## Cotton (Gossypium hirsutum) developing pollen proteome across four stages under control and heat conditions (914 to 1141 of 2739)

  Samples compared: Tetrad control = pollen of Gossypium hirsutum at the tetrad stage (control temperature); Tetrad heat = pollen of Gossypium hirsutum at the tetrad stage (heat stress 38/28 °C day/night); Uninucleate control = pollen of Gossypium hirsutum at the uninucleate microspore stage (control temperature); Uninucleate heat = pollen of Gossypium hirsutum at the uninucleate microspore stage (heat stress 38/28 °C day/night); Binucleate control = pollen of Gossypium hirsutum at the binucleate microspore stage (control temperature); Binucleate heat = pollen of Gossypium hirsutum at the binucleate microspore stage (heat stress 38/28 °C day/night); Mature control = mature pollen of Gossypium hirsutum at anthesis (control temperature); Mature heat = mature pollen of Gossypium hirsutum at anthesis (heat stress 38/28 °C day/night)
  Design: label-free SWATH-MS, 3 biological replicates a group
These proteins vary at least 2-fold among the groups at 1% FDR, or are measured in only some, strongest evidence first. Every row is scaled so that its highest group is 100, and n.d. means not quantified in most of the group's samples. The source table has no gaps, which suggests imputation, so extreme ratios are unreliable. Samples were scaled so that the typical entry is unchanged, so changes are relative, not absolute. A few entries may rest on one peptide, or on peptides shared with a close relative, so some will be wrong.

gene,protein_id,protein_name,Tetrad control,Tetrad heat,Uninucleate control,Uninucleate heat,Binucleate control,Binucleate heat,Mature control,Mature heat
LOC107932513,A0A1U8M3A5,60S acidic ribosomal protein P2B,100,50,29,27,26,14,10,6
LOC107947125,A0A1U8NDV4,nucleoside-diphosphate kinase,32,23,17,15,34,34,92,100
A0A1U8MII5,A0A1U8MII5,,11,10,10,18,20,31,98,100
LOC107913935,A0A1U8KAV5,Coatomer subunit beta',6,31,6,14,33,27,100,59
LOC107950155,Q0VH88,3-ketoacyl-CoA reductase 1,<1,2,<1,2,4,5,2,100
LOC107897525,A0A1U8IK86,Xaa-Pro aminopeptidase,32,35,66,56,100,55,9,5
LOC107952135,A0A1U8NV97,Glycine-rich RNA-binding protein GRP1A,100,36,87,37,35,21,20,12
LOC107962385,A0A1U8PVD1,Acetyl-coenzyme A synthetase,13,25,24,45,82,81,100,82
LOC107946337,A0A1U8NE29,Aconitate hydratase,12,3,11,12,9,3,96,100
LOC107915439,A0A1U8KC85,coproporphyrinogen oxidase,43,33,100,55,81,45,15,14
LOC107940870,A3F7Q3,NAD(P)H dehydrogenase (quinone),8,7,27,17,100,67,69,83
LOC107900970,A0A1U8IVW2,Mitochondrial import receptor subunit TOM40-1,100,55,29,20,15,12,16,15
LOC107954353,A0A1U8P2E4,protein disulfide-isomerase,12,13,8,3,13,15,99,100
LOC107934105,A0A1U8M8U0,40S ribosomal protein S16-like,16,12,10,11,33,31,100,62
LOC107911700,A0A1U8JXS9,Proteasome subunit alpha type,58,39,100,59,48,46,17,20
LOC107924026,A0A1U8L578,Glyceraldehyde-3-phosphate dehydrogenase,46,28,16,15,38,29,100,90
LOC107947388,A0A1U8NI63,"Heat shock 70 kDa protein, mitochondrial",100,73,52,43,34,34,17,21
LOC107892273,A0A1U8IAK4,Glutaredoxin isoform X2,15,17,25,21,100,74,15,17
LOC107949077,A0A1U8NKB1,Eukaryotic translation initiation factor 4B3,100,66,5,12,11,8,4,4
CBL3,Q5D6A6,Calcineurin B-like protein,6,6,19,31,39,49,100,74
LOC107941973,A0A1U8MZT9,SNF1-related protein kinase regulatory subunit gamma-1,9,7,13,12,22,21,100,76
LOC107899697,A0A1U8IS86,Large ribosomal subunit protein mL54,100,43,13,12,23,13,4,3
LOC107893369,A0A1U8IDE8,Proteasome subunit alpha type,57,43,100,61,42,42,17,17
LOC107913513,A0A1U8KAF0,non-specific serine/threonine protein kinase,7,2,7,6,100,41,15,14
LOC107940778,A0A1U8MS96,Calmodulin,21,14,29,23,41,30,91,100
LOC107924544,A0A1U8L7E7,"Ribosome-recycling factor, chloroplastic",100,44,66,43,24,29,10,12
LOC107914081,A0A1U8KBG8,50S ribosomal protein L13,100,57,18,4,22,19,2,10
A0A1U8HTG2,A0A1U8HTG2,,100,55,52,29,14,7,8,6
LOC107927140,A0A1U8LKC3,Heat shock protein 90-1,27,100,16,32,8,25,6,6
LOC107899369,A0A1U8IVX9,Transmembrane 9 superfamily member,7,40,7,18,38,45,89,100
LOC107923382,A0A1U8L6R5,Pyruvate dehydrogenase E1 component subunit alpha,25,27,100,69,18,20,10,17
C4PBL7,C4PBL7,beta-fructofuranosidase,33,45,38,20,100,60,4,8
LOC107944541,D2D305,4-hydroxy-4-methyl-2-oxoglutarate aldolase,18,12,58,29,100,45,40,51
LOC107938749,A0A1U8MKV8,O-fucosyltransferase family protein,12,16,5,5,24,21,100,82
LOC107899384,A0A1U8IR32,Carboxypeptidase,21,15,22,8,100,59,26,31
LOC107904379,A0A1U8J798,DnaJ protein homolog,43,60,82,100,38,35,19,12
LOC107922367,A3F7Q4,Isoflavone reductase-like protein,17,17,26,25,91,100,14,18
LOC107922041,A0A1U8KY46,non-specific serine/threonine protein kinase,6,10,10,11,6,12,100,79
LOC107933744,A0A1U8M3Y7,DNA-binding protein S1FA,8,22,14,35,17,30,85,100
LOC107906960,A0A1U8JH41,Probable transcriptional regulatory protein At2g25830,100,88,47,48,25,2,10,26
LOC107963870,A0A1U8PXI5,Protein disulfide-isomerase,55,100,71,32,38,35,13,13
LOC107960419,A0A1U8PM48,phosphopantothenoylcysteine decarboxylase,100,57,88,75,32,33,11,18
LOC107894183,A0A1U8I9J9,Fatty acid amide hydrolase,4,7,20,39,92,100,13,7
LOC107909288,A0A1U8JPS6,"mannan endo-1,4-beta-mannosidase",6,19,12,23,84,100,74,54
LOC107890826,A0A1U8HY04,Cysteine and histidine-rich domain-containing protein RAR1,100,75,40,35,30,7,23,20
LOC107908776,A0A1U8JMM2,"glucan endo-1,3-beta-D-glucosidase",100,61,44,34,68,45,13,13
A0A1U8NF67,A0A1U8NF67,,100,69,82,70,38,41,19,14
LOC107940649,A0A1U8MRU8,Ribonuclease 1,10,3,2,3,100,34,8,10
LOC107898584,A0A1U8IN64,"Triosephosphate isomerase, chloroplastic",35,32,37,42,100,71,17,14
LOC107922015,A0A1U8L2T0,"Alpha-glucan water dikinase, chloroplastic",15,17,27,37,36,53,100,93
A0A1U8KFE5,A0A1U8KFE5,,9,8,100,100,13,13,14,19
LOC107892382,A0A1U8I3Y7,Biotin carboxyl carrier protein of acetyl-CoA carboxylase,100,48,66,45,22,8,23,19
LOC107948887,A0A1U8NMA0,Hsp70 nucleotide exchange factor fes1,26,22,54,100,24,44,11,9
LOC107897491,A0A1U8IPX2,DNA-directed RNA polymerase subunit beta,5,18,21,14,29,26,100,66
LOC107905188,A0A1U8JAB1,Xylulose kinase,11,15,22,25,35,40,94,100
LOC107938130,A0A1U8MIQ7,Endoplasmin homolog,22,100,38,37,14,13,17,14
LOC107933506,A0A1U8M339,Plant intracellular Ras-group-related LRR protein 9,6,4,5,6,14,9,62,100
LOC107928784,A0A1U8LQ12,V-type proton ATPase subunit a,20,10,24,16,45,39,100,91
LOC107914295,A0A1U8KDB3,Splicing factor 3B subunit 4,100,45,50,16,11,5,5,4
LOC107938599,A0A1U8MP59,Cytochrome b-c1 complex subunit 7,11,14,19,11,19,24,75,100
LOC107924390,A0A1U8L6S8,BPI/LBP family protein At1g04970 isoform X1,2,8,6,4,41,100,14,38
LOC107924386,A0A1U8L6R9,Target of Myb protein 1-like,17,19,11,14,43,33,70,100
LOC107940419,A0A1U8MR50,5-methyltetrahydropteroyltriglutamate--homocysteine S-methyltransferase,12,27,13,14,26,21,100,91
LOC107959036,A0A1U8PH00,protein disulfide-isomerase,3,46,30,14,12,4,100,14
FLA17,A9XTM2,Fasciclin-like arabinogalactan protein 17,5,5,4,7,39,36,100,95
LOC107915285,A0A1U8KBS4,"Thioredoxin-like protein CITRX, chloroplastic",100,68,43,34,31,27,12,11
AOC3,A0A0U2KVS8,allene-oxide cyclase,100,94,84,85,82,70,19,14
A0A1U8I1Z3,A0A1U8I1Z3,,12,4,100,89,11,7,9,11
LOC107898141,A0A1U8ILX8,ribose-5-phosphate isomerase,41,27,34,34,100,50,7,7
A0A1U8JR79,A0A1U8JR79,,6,7,91,55,94,100,12,9
LOC107917830,A0A1U8KJN8,rRNA 2'-O-methyltransferase fibrillarin 1,96,100,25,56,35,33,9,8
LOC107910542,A0A1U8JUD7,Peptidyl-prolyl cis-trans isomerase,100,68,56,55,45,39,12,15
A0A1U8LGR4,A0A1U8LGR4,,11,29,27,59,68,100,9,11
GST,B4XRA3,glutathione transferase,70,70,71,100,44,49,9,9
GS,A8WCU8,Glutamine synthetase,44,51,46,49,100,92,12,9
LOC107939005,A4L9H5,Protein disulfide-isomerase,50,64,78,100,68,57,18,7
A0A1U8LK63,A0A1U8LK63,,15,13,8,22,89,100,21,16
LOC107962991,A0A1U8PVA6,glycerol kinase,15,18,45,57,98,80,100,99
LOC107924246,A0A1U8LAB3,Protein disulfide-isomerase,100,57,39,23,12,11,11,10
LOC107913096,A0A1U8K3C6,Vicilin-like seed storage protein At2g18540,4,4,5,3,6,21,71,100
LOC107958044,A0A1U8PDC5,26S proteasome non-ATPase regulatory subunit 7 homolog A,54,45,100,53,30,32,14,13
LOC107962663,A0A1U8PU09,Tubulin-specific chaperone A,100,70,52,49,25,31,3,4
LOC107911814,A0A1U8JY91,Vesicle transport v-SNARE 13 isoform X1,5,6,13,13,20,20,31,100
LOC107949222,A0A1U8NKC4,Ankyrin repeat domain-containing protein 2A,100,64,69,71,45,62,11,12
LOC107929664,A0A1U8LPZ9,Protein transport protein SEC31 homolog B,19,38,51,30,47,46,100,97
LOC107963369,A0A1U8PW82,Tubulin-specific chaperone A,19,3,13,10,78,100,12,37
LOC107929922,A0A1U8LUP3,"Protein FATTY ACID EXPORT 2, chloroplastic",54,100,7,19,4,3,3,3
LOC107892251,A0A1U8IAH1,Heterogeneous nuclear ribonucleoprotein 1 isoform X1,100,46,30,19,14,12,11,9
A0A1U8IR80,A0A1U8IR80,,100,65,22,19,8,17,3,8
LOC107918537,A0A1U8KME0,40S ribosomal protein S24,76,100,19,30,21,16,18,16
LOC107899342,A0A1U8IX69,"NADPH-dependent aldo-keto reductase, chloroplastic",16,15,10,12,19,21,81,100
LOC107923920,A0A1U8L8X4,Uncharacterized protein isoform X2,100,42,67,37,28,15,14,5
LOC107913327,A0A1U8K9R0,Protein TRI1,95,100,23,36,23,32,4,6
LOC107929674,A0A1U8LQ28,RGG repeats nuclear RNA binding protein A isoform X1,100,55,37,35,31,9,9,6
LOC107923977,A0A1U8L4Z2,Plant/T7A14-6 protein,12,6,9,8,25,23,96,100
LOC107905861,A0A1U8JCT7,GBF-interacting protein 1 N-terminal domain-containing protein,100,60,42,30,15,16,11,13
A0A1U8PLK4,A0A1U8PLK4,,100,46,44,31,19,7,1,5
LOC107948329,A0A1U8M6Z5,phosphoribosylformylglycinamidine synthase,6,6,14,21,39,25,98,100
LOC107955733,A0A1U8P9U7,Fimbrin-5 isoform X1,12,7,16,14,58,64,95,100
LOC107903816,A0A1U8JB62,Elongation factor 2,38,75,86,100,72,71,6,26
A0A1U8IFW5,A0A1U8IFW5,,100,66,40,35,25,27,17,17
LOC107920371,A0A1U8KWT6,Protein SPIRAL1-like 1,100,70,25,25,17,18,2,5
LOC107953938,A0A1U8P3T9,N6-adenosine-methyltransferase non-catalytic subunit MTB,21,13,23,18,37,27,91,100
LOC107910889,A0A1U8JVJ1,Histone deacetylase complex subunit SAP18,100,94,43,34,23,14,7,8
LOC107943995,A0A1U8N2I0,Aldehyde dehydrogenase,6,8,6,6,19,20,100,72
LOC107894190,A0A1U8I9L3,"ditrans,polycis-polyprenyl diphosphate synthase [(2E,6E)-farnesyldiphosphate specific]",4,5,24,50,49,100,27,10
LOC107926183,A0A1U8LCY4,Subtilisin-like protease SBT5.4 isoform X1,11,11,100,99,48,33,22,12
LOC107914032,A0A1U8K6W7,"Arginase 1, mitochondrial",18,15,80,100,81,99,56,33
LOC107938341,A0A1U8MJG8,Actin-related protein 7,71,100,95,97,47,48,8,5
LOC107958960,A0A1U8PGN2,RNA helicase,83,100,80,81,57,45,20,16
LOC107897825,A0A1U8ILB6,UDP-glucuronate decarboxylase,99,47,100,68,20,18,19,24
LOC107894156,A0A1U8I9H6,Universal stress protein PHOS34,92,59,100,71,52,38,8,22
LOC107952120,A0A1U8NVL0,RNA-binding protein Luc7-like 1 isoform X1,94,100,57,71,31,36,6,9
LOC107949095,A0A1U8NMN4,Coatomer subunit alpha,10,34,15,27,48,47,100,94
LOC107888512,A0A1U8HXN2,Aspartate aminotransferase,34,21,22,29,58,74,92,100
LOC107961431,A0A1U8PPH1,Ras-related protein RABC1,9,3,5,5,12,20,100,86
LOC107942778,A0A1U8MYW0,NADH dehydrogenase [ubiquinone] 1 beta subcomplex subunit 7,5,5,17,15,20,19,74,100
LOC107901766,A0A1U8IZ83,2-C-methyl-D-erythritol 4-phosphate cytidylyltransferase,50,32,100,77,76,73,18,13
LOC107917939,A0A1U8KQ79,Beta-hexosaminidase,25,28,99,100,34,33,16,15
A0A1U8K9W3,A0A1U8K9W3,,20,15,100,71,29,29,35,36
LOC107894193,A0A1U8I9L9,4-hydroxy-3-methylbut-2-enyl diphosphate reductase,100,94,91,98,58,92,18,5
A0A1U8JTB0,A0A1U8JTB0,,5,6,9,20,17,20,79,100
LOC107955470,A0A1U8P6B0,"Protein OSB2, chloroplastic",100,53,24,15,8,10,5,4
LOC107899409,A0A1U8IW32,Syntaxin-121,5,5,4,5,13,9,95,100
LOC107910720,A0A1U8JZL2,Transmembrane and coiled-coil domain-containing protein 4 isoform X2,10,5,3,6,24,13,100,82
A0A1U8MCN2,A0A1U8MCN2,,5,2,4,10,7,8,100,78
LOC107899147,A0A1U8IWH5,Cysteine synthase,69,30,86,37,100,63,22,12
LOC107943185,A0A1U8N035,Serine/threonine-protein phosphatase 2A 65 kDa regulatory subunit A beta isoform,11,23,26,42,45,57,100,91
LOC107893487,A0A1U8IDV4,Proteasome subunit beta,40,29,100,45,52,35,15,14
LOC107926100,A0A1U8LGU6,2-methylene-furan-3-one reductase,47,25,36,42,100,77,20,6
A0A1U8M8M0,A0A1U8M8M0,,100,48,30,23,17,19,17,19
LOC107922010,A0A1U8L2S8,Heat shock cognate protein 80,14,50,45,40,67,67,85,100
LOC107891140,D2D2Z6,Adenosine kinase,23,26,24,20,71,61,100,99
LOC107899178,A0A1U8IQM7,"Bifunctional TH2 protein, mitochondrial",30,100,35,80,18,8,34,23
LOC107900569,A0A1U8IZB5,Transcription factor bHLH91,76,100,17,22,8,9,25,10
LOC107918370,A0A1U8KLN4,Protein disulfide-isomerase 5-3,14,8,12,13,26,30,100,98
LOC107911831,D2D2Z2,UDP-glucose 6-dehydrogenase,43,52,100,66,54,50,20,8
LOC107922921,A0A1U8L651,Mavicyanin,27,17,33,46,100,41,9,8
LOC107947200,A0A1U8NHH6,Probable 6-phosphogluconolactonase,35,29,46,65,83,100,11,26
LOC107918475,A0A1U8KS52,LOW QUALITY PROTEIN: SNF1-related protein kinase regulatory subunit gamma-1-like,6,6,20,15,40,58,100,85
LOC107942173,A0A1U8MWX4,Ubiquitin-fold modifier-conjugating enzyme 1,68,42,100,84,42,48,18,15
LOC107916785,A0A1U8KGQ5,Cell division control protein 2 homolog D,100,92,9,18,8,6,23,25
LOC107961912,A0A1U8PT85,F-actin-capping protein subunit alpha,2,4,3,100,3,4,10,15
LOC107930062,Q2QCX4,Anthocyanidin synthase,52,82,62,100,70,58,17,14
LOC107922163,A0A1U8KZD6,"phosphoglucomutase (alpha-D-glucose-1,6-bisphosphate-dependent)",20,31,31,32,86,77,100,90
A0A1U8N003,A0A1U8N003,,44,15,100,46,21,11,11,6
LOC107926488,A0A1U8LHH4,RNA helicase,100,56,43,34,20,12,11,30
LOC107907097,A0A1U8JHL5,Thiol protease aleurain,20,15,21,21,74,57,83,100
LOC107926334,A0A1U8LDG7,40S ribosomal protein S8,81,100,42,70,63,61,9,22
LOC107898134,A0A1U8IM14,Probable pectinesterase/pectinesterase inhibitor 21 isoform X1,7,6,6,8,12,11,100,68
LOC107948614,A0A1U8NLD6,Uncharacterized protein LOC107948614,88,68,100,72,61,59,12,12
psmB1,A0A2C9DNP5,Proteasome subunit beta,52,32,100,52,52,44,17,17
LOC107900583,A0A1U8IUD5,Endoplasmic reticulum transmembrane protein,5,8,5,9,19,25,100,96
LOC107923307,A0A1U8L2W7,endo-polygalacturonase,14,14,22,11,50,41,100,90
LOC107950381,A0A1U8NRN0,"6-phosphogluconate dehydrogenase, decarboxylating",31,34,100,73,43,45,14,14
LOC107955164,A0A1U8P582,60S acidic ribosomal protein P0,97,100,38,42,19,22,5,6
LOC107933373,A0A1U8M2P0,Cleavage and polyadenylation specificity factor subunit 6,100,46,30,27,9,7,6,10
LOC107939885,A0A1U8MT94,"Probable enoyl-CoA hydratase 2, mitochondrial isoform X1",96,77,71,100,24,38,12,12
LOC107891859,A0A1U8I922,Peroxisomal fatty acid beta-oxidation multifunctional protein MFP2 isoform X1,12,26,28,41,67,87,100,93
LOC107939497,D2D300,Glutaredoxin-dependent peroxiredoxin,100,73,63,49,52,43,13,16
LOC107959573,A0A1U8PLC8,Uncharacterized protein isoform X2,19,7,5,7,27,27,79,100
A0A1U8JB06,A0A1U8JB06,,100,79,25,29,16,9,72,5
LOC107951356,A0A1U8NUX3,Late embryogenesis abundant protein LEA-2 subgroup domain-containing protein,14,7,12,16,23,40,100,84
LOC107955238,A0A1U8P5G0,Uncharacterized protein,100,77,47,33,6,34,40,5
LOC107901582,A0A1U8IYH8,40S ribosomal protein S12,100,47,56,38,36,28,13,17
LOC107954759,A0A1U8P3W5,Protein usf,82,58,100,95,43,52,16,17
LOC107939290,A0A1U8MRD9,Peroxisomal membrane protein PEX14,70,44,100,98,21,21,23,15
LOC107931676,A0A1U8LWZ5,"CBS domain-containing protein CBSX1, chloroplastic isoform X2",100,56,42,32,16,21,6,6
LOC107938668,A0A1U8MP53,Huntingtin-interacting protein K,100,51,25,18,17,18,12,14
LOC107900399,A0A1U8IZX2,Haloacid dehalogenase-like hydrolase domain-containing protein 3,18,22,34,29,45,51,100,91
A0A1U8NUM0,A0A1U8NUM0,,100,43,27,10,43,8,7,15
LOC107939407,A0A1U8MN09,chitinase,78,69,100,75,69,36,10,15
rps19,H9LHL9,Small ribosomal subunit protein uS19c,100,60,43,34,22,24,12,11
SAMS1,V5MYQ4,S-adenosylmethionine synthase,13,4,44,19,13,13,100,56
MPK6,A0A0A7R535,Mitogen-activated protein kinase,14,14,29,28,25,26,33,100
LOC107917919,A0A1U8KQ41,protein disulfide-isomerase,14,22,21,19,18,32,85,100
UGPase,K9JFD1,UTP--glucose-1-phosphate uridylyltransferase,2,6,8,2,11,38,26,100
LOC107954949,A0A1U8P4I3,"Heat shock protein 90-6, mitochondrial",84,100,16,34,27,33,6,6
LOC107909719,A0A1U8JRG8,Alpha-galactosidase,10,8,21,15,38,27,100,7
PLDalpha,D4P4U1,Phospholipase D,12,26,43,44,100,67,8,6
A0A1U8JFD4,A0A1U8JFD4,,9,10,17,9,20,24,100,77
LOC107910685,A0A1U8JV29,"1,4-alpha-glucan branching enzyme",17,54,56,51,79,81,100,83
RHM2,D2WK31,"UDP-glucose 4,6-dehydratase",7,5,14,18,19,17,100,99
LOC107905792,A0A1U8JCJ6,Small ribosomal subunit protein uS5c,100,58,35,35,13,9,22,11
LOC107896026,A0A1U8ILG1,Serine/threonine-protein kinase BLUS1,100,71,38,89,10,5,35,13
LOC107909633,A0A1U8JVD6,aldehyde dehydrogenase (NAD(+)),15,16,100,90,26,29,29,36
LOC107906692,A0A1U8JG52,Ferredoxin,59,33,22,18,100,42,14,8
LOC107942432,A0A1U8N1D5,diaminopimelate decarboxylase,62,100,59,77,60,56,22,15
LOC107933114,A0A1U8M5E2,Stem-specific protein TSJT1,19,13,25,34,66,69,100,94
LOC107915059,A0A1U8KAZ0,acetyl-CoA C-acyltransferase,28,20,89,99,64,77,100,98
LOC107922907,A0A1U8L642,Bet1-like SNARE 1-1 isoform X2,3,20,28,26,46,86,100,71
LOC107886195,A0A1U8HQH7,Ras-related protein RABE1c,10,13,11,21,34,44,100,93
LOC107947149,A0A1U8NDW1,SKP1-like protein,100,66,65,59,54,44,17,15
LOC107957914,A0A1U8PCX0,Mitochondrial outer membrane protein porin 2,100,80,44,54,14,13,7,5
LOC107928902,A0SEK9,Putative retinoblastoma binding protein,100,66,54,45,26,17,15,12
LOC107930926,A0A1U8LUG7,Long-chain-fatty-acid--CoA ligase,14,17,18,8,58,100,94,36
FLA12,A9XTL7,Fasciclin-like arabinogalactan protein 12,38,86,16,10,100,85,27,31
LOC107913825,A0A1U8K630,Plasma membrane ATPase,8,13,17,12,22,23,87,100
LOC107915172,A0A1U8KBG6,dolichyl-diphosphooligosaccharide--protein glycotransferase,10,31,20,32,31,38,100,74
LOC107945152,A0A1U8N5X9,ATP-dependent Clp protease proteolytic subunit,82,58,100,79,38,35,23,18
LOC107910378,A0A1U8JTT9,Proteasome subunit beta,53,40,100,76,69,58,21,19
LOC107911368,A0A1U8JWP6,Pectinesterase,5,12,9,16,11,15,96,100
LOC107960344,A0A1U8PPK4,Malic enzyme,41,27,29,22,21,19,100,88
A0A1U8LK93,A0A1U8LK93,,72,100,38,44,34,38,22,12
LOC107962933,A0A1U8PXH9,5-methyltetrahydropteroyltriglutamate--homocysteine S-methyltransferase,49,77,60,100,30,27,9,9
LOC107951699,A0A1U8NTY8,GLABRA2 expression modulator,35,27,17,29,29,45,95,100
LOC107958018,D2D321,Heat shock cognate 70 kDa protein 2,89,77,100,58,78,30,18,13
LOC107934406,A0A1U8M9U2,Glutathione peroxidase,14,14,81,100,27,32,11,18
LOC107920217,A0A1U8KS48,"Single-stranded DNA-binding protein WHY1, chloroplastic isoform X3",100,74,43,38,27,26,22,7
LOC107920740,A0A1U8KUG7,ACT domain-containing protein ACR,70,59,100,80,59,68,16,13
LOC107933119,A0A1U8M522,Peptidyl-prolyl cis-trans isomerase,100,91,77,53,18,14,20,22
LOC107930150,A0A1U8LVF3,NPL4-like protein 1,11,9,32,35,100,12,2,4
LOC107945978,A0A1U8N9I9,DNA damage-repair/toleration protein DRT102,77,37,100,69,45,26,7,26
LOC107896593,A0A1U8ILM1,ATP citrate synthase,28,49,95,100,39,35,16,11
LOC107920764,A0A1U8KUG6,Small ribosomal subunit protein mS35 mitochondrial conserved domain-containing protein,100,82,40,31,39,22,16,10
LOC107910223,A0A1U8JT93,"Protein DCL homolog, chloroplastic isoform X1",100,84,40,37,19,14,5,14
LOC107933427,A0A1U8M2W2,Ubiquitin thioesterase OTU,29,20,51,60,98,100,22,26
LOC107938475,A0A1U8MNM6,Pyruvate dehydrogenase E1 component subunit beta,17,15,32,29,47,40,98,100
LOC107894809,A0A1U8IBN4,Probable aldo-keto reductase 1,39,34,47,50,57,100,13,11
A0A1U8LRP9,A0A1U8LRP9,,100,44,20,51,6,6,32,26
LOC107945734,A0A1U8N892,Peroxisomal and mitochondrial division factor 2-like,100,86,28,38,32,36,18,22
LOC107926289,A0A1U8LDC9,Ubiquitin carboxyl-terminal hydrolase,50,95,100,85,39,39,19,15
LOC107925362,A0A1U8LDR5,Ribonuclease P protein subunit p25-like protein isoform X3,100,51,27,23,14,17,20,20
LOC107899510,A0A1U8IRK5,Polyadenylate-binding protein,29,42,12,15,99,100,23,27
LOC107914617,A0A1U8KEE3,Lysine--tRNA ligase,72,100,32,44,28,30,13,10
LOC107922481,A0A1U8L025,"Stomatin-like protein 2, mitochondrial",100,48,39,29,12,10,12,14
LOC107951353,A0A1U8NSA4,"phosphoglycerate mutase (2,3-diphosphoglycerate-independent)",26,27,100,56,25,27,19,20
LOC107957580,A0A1U8PBN9,Proteasome subunit alpha type,55,35,100,55,51,45,20,20